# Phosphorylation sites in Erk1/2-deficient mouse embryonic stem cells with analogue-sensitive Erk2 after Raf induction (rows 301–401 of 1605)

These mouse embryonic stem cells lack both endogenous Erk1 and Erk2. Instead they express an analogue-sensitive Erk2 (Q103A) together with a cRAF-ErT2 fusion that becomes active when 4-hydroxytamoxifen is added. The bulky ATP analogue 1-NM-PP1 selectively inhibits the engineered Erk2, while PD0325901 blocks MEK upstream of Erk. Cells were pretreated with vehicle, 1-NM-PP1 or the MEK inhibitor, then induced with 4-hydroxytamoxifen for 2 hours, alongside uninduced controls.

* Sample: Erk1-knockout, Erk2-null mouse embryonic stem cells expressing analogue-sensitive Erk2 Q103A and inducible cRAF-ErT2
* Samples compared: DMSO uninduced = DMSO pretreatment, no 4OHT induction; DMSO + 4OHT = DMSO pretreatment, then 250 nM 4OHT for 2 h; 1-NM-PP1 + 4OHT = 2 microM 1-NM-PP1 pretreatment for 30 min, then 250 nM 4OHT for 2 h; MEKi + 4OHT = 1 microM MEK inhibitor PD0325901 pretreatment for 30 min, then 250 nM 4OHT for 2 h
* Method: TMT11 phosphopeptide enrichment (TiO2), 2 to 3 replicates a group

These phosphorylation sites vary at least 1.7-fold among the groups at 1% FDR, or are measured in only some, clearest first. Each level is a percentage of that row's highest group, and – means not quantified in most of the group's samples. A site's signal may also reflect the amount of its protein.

symbol	residue	protein id	protein	DMSO uninduced	DMSO + 4OHT	1-NM-PP1 + 4OHT	MEKi + 4OHT
Ugdh	T474	O70475	UDP-glucose 6-dehydrogenase	31	100	32	32
Cenpu	S182	Q8C4M7	Centromere protein U	35	100	60	40
RPS6KB1	T444	P23443	Ribosomal protein S6 kinase beta-1	21	100	47	24
Map1b	S989 and/or S992	P14873	Microtubule-associated protein 1B	40	100	43	30
Tomm70	T88	Q9CZW5	Mitochondrial import receptor subunit TOM70	100	56	27	13
Znf638	S1959	Q61464	Zinc finger protein 638	100	85	26	15
Gon4l	S424	Q9DB00	GON-4-like protein	35	100	65	34
Epha2	S893	Q03145	Ephrin type-A receptor 2	26	100	67	47
Arhgap5	S765	P97393	Rho GTPase-activating protein 5	17	100	56	53
Ppig	S694	A2AR02	Peptidyl-prolyl cis-trans isomerase G	100	73	29	13
Gapvd1	S1017	Q6PAR5	GTPase-activating protein and VPS9 domain-containing protein 1	24	100	52	43
Cep131	S114	Q62036	Centrosomal protein of 131 kDa	30	100	48	28
Arid3a	S339	Q62431	AT-rich interactive domain-containing protein 3A	31	100	41	39
Tjp2	S1136	Q9Z0U1	Tight junction protein 2	45	100	49	27
Ncl	T307	P09405	Nucleolin	25	100	31	37
Prpf38a	S292 and/or S294 and/or S296	Q4FK66	Pre-mRNA-splicing factor 38A	100	82	49	20
Hmmr	S50	Q00547	Hyaluronan mediated motility receptor	17	29	45	100
Drosha	S219	Q5HZJ0	Ribonuclease 3	100	53	39	14
Znf609	S433	Q8BZ47	Zinc finger protein 609	70	29	75	100
Eme1	S15	Q8BJW7	Structure-specific endonuclease subunit EME1	34	100	53	32
Nhsl3	S870	A2A7S8	NHS-like protein 3	39	100	61	34
Phf23	S124	Q8BSN5	PHD finger protein 23	39	100	35	28
Map1b	T1784	P14873	Microtubule-associated protein 1B	35	100	57	33
Slmap	S148	Q3URD3	Sarcolemmal membrane-associated protein	27	100	40	36
Med1	S1000	Q925J9	Mediator of RNA polymerase II transcription subunit 1	100	96	58	22
Rhbdf2	S60	Q80WQ6	Inactive rhomboid protein 2	31	100	67	49
Tacc2	S556	Q9JJG0	Transforming acidic coiled-coil-containing protein 2	44	91	100	14
Lpin3	S408	Q99PI4	Phosphatidate phosphatase LPIN3	39	100	40	27
Mapre1	S155	Q61166	Microtubule-associated protein RP/EB family member 1	33	100	55	23
Phf20	S519	Q8BLG0	PHD finger protein 20	48	100	46	28
Smarcad1	S79	Q04692	SWI/SNF-related matrix-associated actin-dependent regulator of chromatin subfamily A containing DEAD/H box 1	45	100	47	34
Ppp1r13l	S267	Q5I1X5	RelA-associated inhibitor	100	43	29	20
Cmtr1	S28	Q9DBC3	Cap-specific mRNA (nucleoside-2'-O-)-methyltransferase 1	37	100	47	35
Mki67	T1664	E9PVX6	Proliferation marker protein Ki-67	17	100	28	37
Dnmt1	S140	P13864	DNA (cytosine-5)-methyltransferase 1	40	100	47	30
Cmtr1	S27	Q9DBC3	Cap-specific mRNA (nucleoside-2'-O-)-methyltransferase 1	35	100	46	39
Adat2	T10	Q6P6J0	tRNA-specific adenosine deaminase 2	31	100	38	39
Rfx5	S529	Q9JL61	DNA-binding protein Rfx5	46	100	36	33
Pnn	S698	O35691	Pinin	60	100	45	19
Mki67	S125	E9PVX6	Proliferation marker protein Ki-67	51	100	47	36
Ahctf1	S528	Q8CJF7	Protein ELYS	39	100	36	34
Hic2	S166	Q9JLZ6	Hypermethylated in cancer 2 protein	33	100	43	32
Cttnbp2nl	S567	Q99LJ0	CTTNBP2 N-terminal-like protein	26	100	34	35
Fubp3	T350	Q3TIX6	Far upstream element (FUSE) binding protein 3	36	100	45	45
Znf638	S381	Q61464	Zinc finger protein 638	20	100	31	40
Med12	S1260	A2AGH6	Mediator of RNA polymerase II transcription subunit 12	33	100	38	35
Tubgcp3	T214	P58854	Gamma-tubulin complex component 3	36	100	46	40
Senp1	S157	P59110	Sentrin-specific protease 1	44	100	48	29
Cactin	S80 and/or S82	Q9CS00	Splicing factor Cactin	100	55	36	25
Prpf38b	T476	Q80SY5	Pre-mRNA-splicing factor 38B	100	71	43	20
Parg	S318	O88622	Poly(ADP-ribose) glycohydrolase	25	100	40	37
Svil	S1181	Q8K4L3	Supervillin	34	100	52	40
Nmrk1	Y182	Q91W63	Nicotinamide riboside kinase 1	16	52	60	100
Tp53bp1	T1635	P70399	TP53-binding protein 1	37	100	41	36
Spc24	S181	Q9D083	Kinetochore protein Spc24	33	100	34	37
Setd5	S81 and/or S84	Q5XJV7	Histone-lysine N-methyltransferase SETD5	100	48	39	33
Mre11	S674	Q61216	Double-strand break repair protein MRE11	53	100	30	18
Ctr9	S1039 and/or S1041	Q62018	RNA polymerase-associated protein CTR9 homolog	100	62	37	18
Plekhg3	S606	Q4VAC9	Pleckstrin homology domain-containing family G member 3	43	100	43	25
Triobp	T1615	Q99KW3	TRIO and F-actin-binding protein	20	100	64	23
Gigyf2	S26	Q6Y7W8	GRB10-interacting GYF protein 2	37	100	56	40
Mphosph8	S400	Q3TYA6	M-phase phosphoprotein 8	18	100	27	29
Cct3	S252	P80318	T-complex protein 1 subunit gamma	30	100	36	38
Ubr5	S1543	Q80TP3	E3 ubiquitin-protein ligase UBR5	57	100	51	28
Slc9a1	S707	Q61165	Sodium/hydrogen exchanger 1	44	100	68	38
Nop9	S632	Q8BMC4	Nucleolar protein 9	29	100	41	39
Cast	T467	P51125	Calpastatin	34	100	45	35
Tspan13	S143	Q9D8C2	Tetraspanin-13	100	44	38	35
Phka2	S735	Q8BWJ3	Phosphorylase b kinase regulatory subunit alpha, liver isoform	35	100	41	31
LARP1	T782	Q6PKG0	La-related protein 1	52	100	44	37
Tjp2	S1133	Q9Z0U1	Tight junction protein 2	48	100	53	33
Plekha7	S1093	Q3UIL6	Pleckstrin homology domain-containing family A member 7	24	100	39	21
Tjp1	S313 and/or S315	P39447	Tight junction protein 1	100	56	45	21
Akap1	S101	O08715	A-kinase anchor protein 1, mitochondrial	40	100	61	35
Shroom3	S1162	Q9QXN0	Protein Shroom3	40	100	35	28
Tacc3	S71	Q9JJ11	Transforming acidic coiled-coil-containing protein 3	37	100	46	29
Mapre2	S218	Q8R001	Microtubule-associated protein RP/EB family member 2	49	23	55	100
Serbp1	S391	Q9CY58	SERPINE1 mRNA-binding protein 1	40	100	36	26
Gtf2f2	S248	Q8R0A0	General transcription factor IIF subunit 2	100	48	29	16
Mybbp1a	T8	Q7TPV4	Myb-binding protein 1A	30	100	37	21
Prpf38b	S468	Q80SY5	Pre-mRNA-splicing factor 38B	100	73	41	21
Tnks1bp1	S976	P58871	182 kDa tankyrase-1-binding protein	35	100	38	31
MYO5A	S1652	Q9Y4I1	Unconventional myosin-Va	30	100	61	41
Ptpn14	S762	Q62130	Tyrosine-protein phosphatase non-receptor type 14	100	58	32	16
Srek1ip1	S103	Q4V9W2	Protein SREK1IP1	51	100	41	24
Pds5a	S1274	Q6A026	Sister chromatid cohesion protein PDS5 homolog A	45	100	22	17
Mbd3	S86	Q9Z2D8	Methyl-CpG-binding domain protein 3	100	39	27	20
Hyls1	S305	Q9CXX0	Centriolar and ciliogenesis-associated protein HYLS1	30	100	33	28
Sh3bp1	S677	P55194	SH3 domain-binding protein 1	34	100	40	38
Zzef1	T1477	Q5SSH7	Zinc finger ZZ-type and EF-hand domain-containing protein 1	35	100	49	39
Ift88	S744	Q61371	Intraflagellar transport protein 88 homolog	72	100	28	20
Chd8	S2040	Q09XV5	Chromodomain-helicase-DNA-binding protein 8	41	100	47	34
Slain2	S354	Q8CI08	SLAIN motif-containing protein 2	75	34	95	100
Pdap1	S178	Q3UHX2	28 kDa heat- and acid-stable phosphoprotein	33	100	40	38
Gdf9	Y394	Q07105	Growth/differentiation factor 9	35	73	88	100
Smg7	S533	Q5RJH6	Nonsense-mediated mRNA decay factor SMG7	29	100	37	37
Rbmxl2	S330	Q9DAE2		100	51	41	19
Sub1	S55	P11031	Activated RNA polymerase II transcriptional coactivator p15	35	100	44	35
Dnajc6	S591	Q80TZ3	Auxilin	47	100	43	31
Chek1	S280	O35280	Serine/threonine-protein kinase Chk1	44	100	49	38
Huwe1	S3663	Q7TMY8	E3 ubiquitin-protein ligase HUWE1	36	100	41	34